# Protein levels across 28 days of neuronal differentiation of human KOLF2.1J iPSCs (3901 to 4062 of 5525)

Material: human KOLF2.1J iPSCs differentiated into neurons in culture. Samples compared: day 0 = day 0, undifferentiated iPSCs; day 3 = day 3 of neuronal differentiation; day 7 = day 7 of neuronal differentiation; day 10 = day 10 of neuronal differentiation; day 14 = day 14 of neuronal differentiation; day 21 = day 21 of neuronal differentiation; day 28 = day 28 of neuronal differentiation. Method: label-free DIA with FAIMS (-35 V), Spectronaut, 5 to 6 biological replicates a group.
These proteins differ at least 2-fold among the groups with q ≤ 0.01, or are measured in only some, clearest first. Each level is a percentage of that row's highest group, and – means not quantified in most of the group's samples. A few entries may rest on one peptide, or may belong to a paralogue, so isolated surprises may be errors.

| symbol | description | day 0 | day 3 | day 7 | day 10 | day 14 | day 21 | day 28 |
| --- | --- | --- | --- | --- | --- | --- | --- | --- |
| BUB1B | Mitotic checkpoint serine/threonine-protein kinase BUB1 beta | 90 | 49 | 6 | 100 | – | – | – |
| AKR7A2 | Aflatoxin B1 aldehyde reductase member 2 | 46 | 98 | 77 | 98 | 100 | 90 | 81 |
| CHD2 | Chromodomain-helicase-DNA-binding protein 2 | 57 | 73 | 100 | 66 | 54 | 54 | 46 |
| VASH2 | Tubulinyl-Tyr carboxypeptidase 2 | 100 | 40 | 43 | 65 | 61 | 55 | 66 |
| EFL1 | Elongation factor-like GTPase 1 | 100 | 62 | 45 | 48 | 36 | 55 | 64 |
| FGD1 | FYVE, RhoGEF and PH domain-containing protein 1 | 83 | 28 | – | 53 | 79 | 90 | 100 |
| CTU1 | Cytoplasmic tRNA 2-thiolation protein 1 | 100 | 63 | 37 | 44 | 41 | 40 | 56 |
| CAAP1 | Caspase activity and apoptosis inhibitor 1 | 91 | 100 | 68 | 55 | 47 | 38 | 42 |
| CBLB | E3 ubiquitin-protein ligase CBL-B | 33 | 87 | 97 | 100 | 68 | 44 | 33 |
| MRPL57 | Large ribosomal subunit protein mL63 | 100 | 99 | 92 | 76 | 62 | 55 | 41 |
| NCOA5 | Nuclear receptor coactivator 5 | 58 | 100 | 89 | 73 | 69 | 55 | 49 |
| YRDC | Threonylcarbamoyl-AMP synthase | 100 | 64 | 21 | 27 | 37 | 35 | 38 |
| HPRT1 | Hypoxanthine-guanine phosphoribosyltransferase | 100 | 70 | 33 | 32 | 43 | 53 | 85 |
| CDCA7L | Cell division cycle-associated 7-like protein | 100 | 17 | – | – | – | – | – |
| POM121 | Nuclear envelope pore membrane protein POM 121 | 100 | 93 | 55 | 35 | 36 | 28 | 45 |
| RBBP9 | Serine hydrolase RBBP9 | 32 | 40 | 44 | 86 | 82 | 100 | 80 |
| MTDH | Protein LYRIC | 49 | 51 | 100 | 88 | 84 | 93 | 99 |
| KDM7A | Lysine-specific demethylase 7A | – | 100 | 68 | 28 | – | – | – |
| PRMT3 | Protein arginine N-methyltransferase 3 | 100 | 71 | 42 | 58 | 58 | 55 | 24 |
| MAPDA | N6-Methyl-AMP deaminase | 26 | 36 | 51 | 89 | 100 | 83 | 44 |
| AEN | Apoptosis-enhancing nuclease | 100 | 28 | – | – | – | – | – |
| WWC2 | Protein WWC2 | 100 | 18 | – | – | – | – | – |
| UCHL3 | Ubiquitin carboxyl-terminal hydrolase isozyme L3 | 100 | 75 | 33 | 65 | 54 | 48 | 44 |
| ADAM9 | Disintegrin and metalloproteinase domain-containing protein 9 | 32 | 100 | 83 | 78 | 70 | 46 | 40 |
| BAG1 | BAG family molecular chaperone regulator 1 | 40 | 64 | 49 | 79 | 92 | 100 | 85 |
| PHLDB1 | Pleckstrin homology-like domain family B member 1 | 100 | 41 | 41 | 60 | 64 | 76 | 79 |
| GABARAPL2 | Gamma-aminobutyric acid receptor-associated protein-like 2 | 45 | 40 | 44 | 61 | 91 | 100 | 100 |
| PROM1 | Prominin-1 | 100 | 43 | 34 | 30 | 71 | 18 | 74 |
| SLC25A29 | Mitochondrial basic amino acids transporter | 73 | 86 | 100 | 69 | 63 | 80 | 30 |
| MFSD6 | Major facilitator superfamily domain containing 6 | – | – | – | – | 37 | 77 | 100 |
| CUTC | Copper homeostasis protein cutC homolog | 100 | 66 | 50 | 54 | 57 | 42 | 44 |
| HYCC1 | Hyccin | 80 | 100 | 81 | 42 | 35 | 31 | 31 |
| DNAJC1 | DnaJ homolog subfamily C member 1 | 74 | 40 | 22 | 30 | 100 | – | – |
| ARB2A | Cotranscriptional regulator ARB2A | 31 | 66 | 65 | 78 | 97 | 88 | 100 |
| UIMC1 | BRCA1-A complex subunit RAP80 | 100 | 88 | 50 | 46 | 37 | 27 | – |
| SCN2A | Sodium channel protein type 2 subunit alpha | – | – | – | – | 33 | 73 | 100 |
| RNF130 | E3 ubiquitin-protein ligase RNF130 | 49 | 48 | 42 | 64 | 87 | 100 | 95 |
| SUGP2 | SURP and G-patch domain-containing protein 2 | 46 | 69 | 100 | 94 | 75 | 80 | 64 |
| KAT5 | Histone acetyltransferase KAT5 | 40 | 98 | 100 | 63 | 63 | 64 | 38 |
| AHCY | Adenosylhomocysteinase | 100 | 80 | 51 | 50 | 49 | 50 | 66 |
| HPCA | Neuron-specific calcium-binding protein hippocalcin | – | 39 | 62 | 70 | 62 | 100 | 97 |
| ZNF697 | Zinc finger protein 697 | 44 | 40 | 90 | 100 | 85 | 82 | 64 |
| RPS21 | Small ribosomal subunit protein eS21 | 100 | 57 | 32 | 39 | 40 | 29 | 28 |
| CLVS2 | Clavesin-2 | – | – | 29 | 31 | 44 | 61 | 100 |
| PDCL3 | Phosducin-like protein 3 | 100 | 71 | 56 | 51 | 48 | 47 | 39 |
| WBP4 | WW domain-binding protein 4 | 99 | 100 | 86 | 65 | 38 | 32 | 49 |
| PPP1CB | Serine/threonine-protein phosphatase PP1-beta catalytic subunit | 48 | 75 | 88 | 98 | 98 | 96 | 100 |
| SPATA33 | Spermatogenesis-associated protein 33 | 92 | 60 | 38 | 68 | 78 | 93 | 100 |
| HSPA2 | Heat shock-related 70 kDa protein 2 | 53 | 75 | 27 | 35 | 46 | 51 | 100 |
| POLRMT | DNA-directed RNA polymerase, mitochondrial | 100 | 53 | 41 | 49 | 43 | 38 | 27 |
| DOLK | Dolichol kinase | 25 | 39 | 79 | 54 | 53 | 87 | 100 |
| EXT2 | Exostosin-2 | 94 | 100 | 71 | 48 | 43 | 54 | 60 |
| BZW2 | eIF5-mimic protein 1 | 100 | 81 | 28 | 66 | 71 | 61 | 39 |
| WDR20 | WD repeat-containing protein 20 | 47 | 38 | 58 | 56 | 84 | 65 | 100 |
| PLEKHG2 | Pleckstrin homology domain-containing family G member 2 | 46 | 33 | 43 | 55 | 63 | 69 | 100 |
| SMARCAD1 | SWI/SNF-related matrix-associated actin-dependent regulator of chromatin subfamily A containing DEAD/H box 1 | 96 | 100 | 75 | 67 | 57 | 54 | 47 |
| MACROD2 | ADP-ribose glycohydrolase MACROD2 | – | – | – | 36 | 79 | 98 | 100 |
| NLRX1 | NLR family member X1 | 90 | 100 | 80 | 49 | 45 | 57 | 41 |
| RIMS2 | Regulating synaptic membrane exocytosis 2 | 19 | 64 | 39 | 64 | 100 | 71 | 69 |
| RPS6KC1 | Ribosomal protein S6 kinase delta-1 | 95 | 18 | 44 | 92 | 100 | 95 | 88 |
| MIS18A | Protein Mis18-alpha | 100 | 32 | – | – | – | – | – |
| TMCC1 | Transmembrane and coiled-coil domains protein 1 | 16 | 14 | 31 | 37 | 47 | 66 | 100 |
| NEDD4 | E3 ubiquitin-protein ligase NEDD4 | 42 | 100 | 32 | 24 | 19 | 25 | 23 |
| SH3GL1 | Endophilin-A2 | 75 | 50 | 49 | 71 | 78 | 85 | 100 |
| LRRC49 | Leucine-rich repeat-containing protein 49 | 39 | 30 | – | 77 | 84 | 100 | 99 |
| XRN1 | 5'-3' exoribonuclease 1 | 41 | 100 | 89 | 82 | 78 | 66 | 49 |
| FHOD3 | FH1/FH2 domain-containing protein 3 | 30 | 100 | 57 | 72 | 80 | 92 | 91 |
| DAGLB | Diacylglycerol lipase-beta | 53 | 50 | 91 | 100 | 99 | 90 | 85 |
| VPS53 | Vacuolar protein sorting-associated protein 53 homolog | 31 | 51 | 58 | 73 | 68 | 71 | 100 |
| SGCB | Beta-sarcoglycan | 23 | 100 | 75 | 43 | 33 | 17 | – |
| PRTG | Protogenin | 20 | 100 | 17 | 27 | 24 | 25 | 37 |
| PPP1R35 | Protein phosphatase 1 regulatory subunit 35 | 100 | 59 | 24 | 27 | – | – | – |
| PLSCR1 | Phospholipid scramblase 1 | 100 | 23 | – | – | – | – | – |
| IGDCC4 | Immunoglobulin superfamily DCC subclass member 4 | 21 | 100 | 71 | 39 | 39 | – | – |
| ALG2 | Alpha-1,3/1,6-mannosyltransferase ALG2 | 48 | 74 | 100 | 75 | 85 | 82 | 67 |
| FLII | Protein flightless-1 homolog | 71 | 57 | 50 | 66 | 79 | 100 | 97 |
| HOOK2 | Protein Hook homolog 2 | 100 | 39 | 43 | 59 | 47 | 40 | 37 |
| NCBP3 | Nuclear cap-binding protein subunit 3 | 63 | 100 | 94 | 80 | 65 | 41 | 33 |
| BIVM-ERCC5 | DNA excision repair protein ERCC-5 | 93 | 100 | 36 | 38 | 51 | 70 | 41 |
| LARP1 | La-related protein 1 | 100 | 64 | 44 | 61 | 71 | 83 | 89 |
| SUGP1 | SURP and G-patch domain-containing protein 1 | 100 | 75 | 51 | 62 | 52 | 40 | 29 |
| GRK3 | G protein-coupled receptor kinase 3 | – | – | – | 33 | 83 | 100 | 91 |
| MELK | Maternal embryonic leucine zipper kinase | 100 | 45 | – | – | – | – | – |
| IFNGR1 | Interferon gamma receptor 1 | 100 | 35 | 27 | 42 | 55 | 56 | 49 |
| KATNAL1 | Katanin p60 ATPase-containing subunit A-like 1 | 16 | 26 | 44 | 79 | 99 | 100 | 90 |
| ADD3 | Gamma-adducin | 87 | 66 | 40 | 48 | 48 | 67 | 100 |
| PALLD | Palladin | 51 | 100 | 40 | 64 | 69 | 67 | 72 |
| PRMT7 | Protein arginine N-methyltransferase 7 | 100 | 54 | 32 | 36 | 34 | 37 | 37 |
| H3C1/H3-3A/H3-4/… | Histone H3.1 | 32 | 67 | 100 | 56 | 60 | 65 | 86 |
| TMCO6 | Transmembrane and coiled-coil domain-containing protein 6 | 100 | 79 | 39 | – | – | – | – |
| RCCD1 | RCC1 domain-containing protein 1 | 59 | 100 | 36 | 33 | 37 | 35 | – |
| TSR2 | Pre-rRNA-processing protein TSR2 homolog | 100 | 52 | 19 | – | 15 | – | – |
| PEX1 | Peroxisomal ATPase PEX1 | 100 | 66 | 56 | 44 | 47 | 48 | 59 |
| MTG2 | Mitochondrial ribosome-associated GTPase 2 | 100 | 98 | 40 | 62 | 42 | 45 | 37 |
| AKAP12 | A-kinase anchor protein 12 | 60 | 61 | 44 | 47 | 54 | 74 | 100 |
| TCEAL2 | Transcription elongation factor A protein-like 2 | 100 | 48 | 77 | 32 | 38 | 52 | 70 |
| ABCA1 | Phospholipid-transporting ATPase ABCA1 | 100 | 95 | 91 | 67 | 59 | 52 | 48 |
| KSR2 | Kinase suppressor of Ras 2 | – | – | – | – | 26 | 70 | 100 |
| SLC11A2 | Natural resistance-associated macrophage protein 2 | 100 | 37 | 32 | 38 | 37 | 36 | 42 |
| EIF4B | Eukaryotic translation initiation factor 4B | 100 | 51 | 40 | 50 | 47 | 49 | 62 |
| PCYT1B | Choline-phosphate cytidylyltransferase B | 80 | 50 | 65 | 77 | 100 | 93 | 92 |
| NAXE | NAD(P)H-hydrate epimerase | 45 | 53 | 43 | 84 | 100 | 96 | 90 |
| CHM | Rab proteins geranylgeranyltransferase component A 1 | 60 | 37 | 79 | 85 | 87 | 100 | 97 |
| NMNAT2 | Nicotinamide/nicotinic acid mononucleotide adenylyltransferase 2 | – | – | 40 | 47 | 70 | 77 | 100 |
| ANKRD13D | Ankyrin repeat domain-containing protein 13D | – | 31 | 69 | 75 | 93 | 100 | 90 |
| WASHC1/WASH3P/WASH2P | WASH complex subunit 1 | 49 | 74 | 85 | 100 | 91 | 84 | 91 |
| SF3B2 | Splicing factor 3B subunit 2 | 100 | 89 | 86 | 64 | 54 | 42 | 52 |
| RUNX1T1 | Protein CBFA2T1 | 31 | 92 | 96 | 100 | 91 | 82 | 51 |
| GFPT2 | Glutamine--fructose-6-phosphate aminotransferase [isomerizing] 2 | 100 | 29 | 20 | 30 | 33 | 43 | 60 |
| ZFP90 | Zinc finger protein 90 homolog | 24 | 39 | 100 | 83 | 49 | 30 | 31 |
| BIN3 | Bridging integrator 3 | 90 | 100 | 45 | 43 | 39 | 31 | 46 |
| NDRG3 | Protein NDRG3 | 68 | 55 | 48 | 73 | 78 | 100 | 71 |
| POLR1B | DNA-directed RNA polymerase I subunit RPA2 | 100 | 55 | 49 | 52 | 42 | 38 | 15 |
| ACOT11 | Acyl-coenzyme A thioesterase 11 | 100 | 19 | – | – | – | – | – |
| TMED4 | Transmembrane emp24 domain-containing protein 4 | 32 | 64 | 100 | 70 | 65 | 60 | 47 |
| DFFA | DNA fragmentation factor subunit alpha | 100 | 56 | 41 | 66 | 65 | 55 | 53 |
| AKT1S1 | Proline-rich AKT1 substrate 1 | 100 | 49 | 26 | 36 | 30 | 33 | 40 |
| PUM1 | Pumilio homolog 1 | 100 | 64 | 56 | 46 | 39 | 41 | 35 |
| MINDY2 | Ubiquitin carboxyl-terminal hydrolase MINDY-2 | 69 | 41 | 96 | 100 | 73 | 69 | 78 |
| GK | Glycerol kinase | 47 | 51 | 67 | 53 | 66 | 88 | 100 |
| LYPLA1 | Acyl-protein thioesterase 1 | 35 | 54 | 35 | 75 | 100 | 79 | 56 |
| SOD1 | Superoxide dismutase [Cu-Zn] | 70 | 47 | 44 | 74 | 75 | 77 | 100 |
| MED13 | Mediator of RNA polymerase II transcription subunit 13 | 46 | 100 | 58 | 39 | 30 | 31 | 36 |
| MED12L | Mediator of RNA polymerase II transcription subunit 12-like protein | 66 | 100 | – | 19 | 24 | – | – |
| PIGA | Phosphatidylinositol N-acetylglucosaminyltransferase subunit A | 33 | 80 | 80 | 100 | 91 | 85 | 55 |
| TM9SF4 | Transmembrane 9 superfamily member 4 | 99 | 100 | 51 | 35 | 30 | 36 | – |
| TPCN1 | Two pore channel protein 1 | 99 | 100 | 36 | – | – | – | – |
| PRRT2 | Proline-rich transmembrane protein 2 | – | – | – | 28 | 79 | 99 | 100 |
| TPP1 | Tripeptidyl-peptidase 1 | 42 | 85 | 98 | 100 | 85 | 84 | 56 |
| KDM2B | Lysine-specific demethylase 2B | 13 | 14 | 48 | 100 | 82 | 53 | 45 |
| CHD6 | Chromodomain-helicase-DNA-binding protein 6 | 100 | 99 | 80 | 62 | 38 | 47 | 45 |
| ITPRID2 | Protein ITPRID2 | 26 | 100 | 56 | – | 23 | 39 | – |
| RBMX2 | RNA-binding motif protein, X-linked 2 | 34 | 100 | 93 | 59 | 42 | 40 | 37 |
| CEP192 | Centrosomal protein of 192 kDa | 82 | 100 | 49 | 43 | 32 | 30 | 31 |
| CMPK2 | UMP-CMP kinase 2, mitochondrial | – | – | – | – | 25 | 37 | 100 |
| RING1 | E3 ubiquitin-protein ligase RING1 | 62 | 100 | 99 | 99 | 80 | 51 | 37 |
| ITSN2 | Intersectin-2 | 100 | 71 | 35 | 29 | 39 | 63 | 65 |
| MIB1 | E3 ubiquitin-protein ligase MIB1 | 54 | 100 | 51 | 36 | 30 | 36 | 29 |
| TENT2 | Poly(A) RNA polymerase GLD2 | 100 | 92 | 54 | 25 | 40 | – | – |
| PRSS12 | Neurotrypsin | – | – | – | – | 37 | 78 | 100 |
| CCDC9 | Coiled-coil domain-containing protein 9 | 100 | 74 | 87 | 78 | 54 | 42 | 60 |
| PPP4R4 | Serine/threonine-protein phosphatase 4 regulatory subunit 4 | 100 | 68 | – | – | – | – | 32 |
| KDM6A | Lysine-specific demethylase 6A | 26 | 33 | 39 | 41 | 38 | 50 | 100 |
| TMEM230 | Transmembrane protein 230 | 100 | 96 | 93 | 66 | 57 | 54 | 49 |
| GPBP1L1 | Vasculin-like protein 1 | 100 | 65 | 64 | 51 | 37 | 30 | – |
| WDR91 | WD repeat-containing protein 91 | 46 | 73 | 86 | 98 | 100 | 96 | 82 |
| RAB39A | Ras-related protein Rab-39A | 49 | 93 | 100 | 78 | 84 | 87 | 77 |
| ARID1A | AT-rich interactive domain-containing protein 1A | 81 | 100 | 87 | 71 | 55 | 50 | 41 |
| RPL28 | Large ribosomal subunit protein eL28 | 100 | 100 | 63 | 26 | 18 | 28 | 54 |
| UGCG | Ceramide glucosyltransferase | 49 | 31 | 64 | 100 | 78 | 74 | 63 |
| NUDT2 | Bis(5'-nucleosyl)-tetraphosphatase [asymmetrical] | 60 | 68 | 47 | 70 | 84 | 93 | 100 |
| GDI2 | Rab GDP dissociation inhibitor beta | 37 | 52 | 74 | 94 | 100 | 95 | 95 |
| RWDD1 | RWD domain-containing protein 1 | 100 | 87 | – | 32 | 24 | – | – |
| TPM1 | Tropomyosin alpha-1 chain | 100 | 36 | 24 | 33 | 24 | 36 | 34 |
| ARHGEF1 | Rho guanine nucleotide exchange factor 1 | 100 | 85 | 63 | 56 | 47 | 37 | 37 |
| SPICE1 | Spindle and centriole-associated protein 1 | 100 | 32 | – | – | – | – | – |
| PLSCR3 | Phospholipid scramblase 3 | 32 | – | 29 | 60 | 67 | 100 | 49 |
| AP3B1 | AP-3 complex subunit beta-1 | 83 | 100 | 47 | 34 | 32 | 43 | 25 |
| MTO1 | 5-taurinomethyluridine-[tRNA] synthase subunit MTO1, mitochondrial | 30 | 27 | 32 | 25 | 19 | 29 | 100 |
| CC2D1B | Coiled-coil and C2 domain-containing protein 1B | 100 | 42 | 31 | 37 | 38 | 46 | 38 |
| TRMT2A | tRNA (uracil-5-)-methyltransferase homolog A | 98 | 100 | 72 | 43 | 52 | 56 | 45 |
| STIP1 | Stress-induced-phosphoprotein 1 | 73 | 48 | 53 | 79 | 82 | 86 | 100 |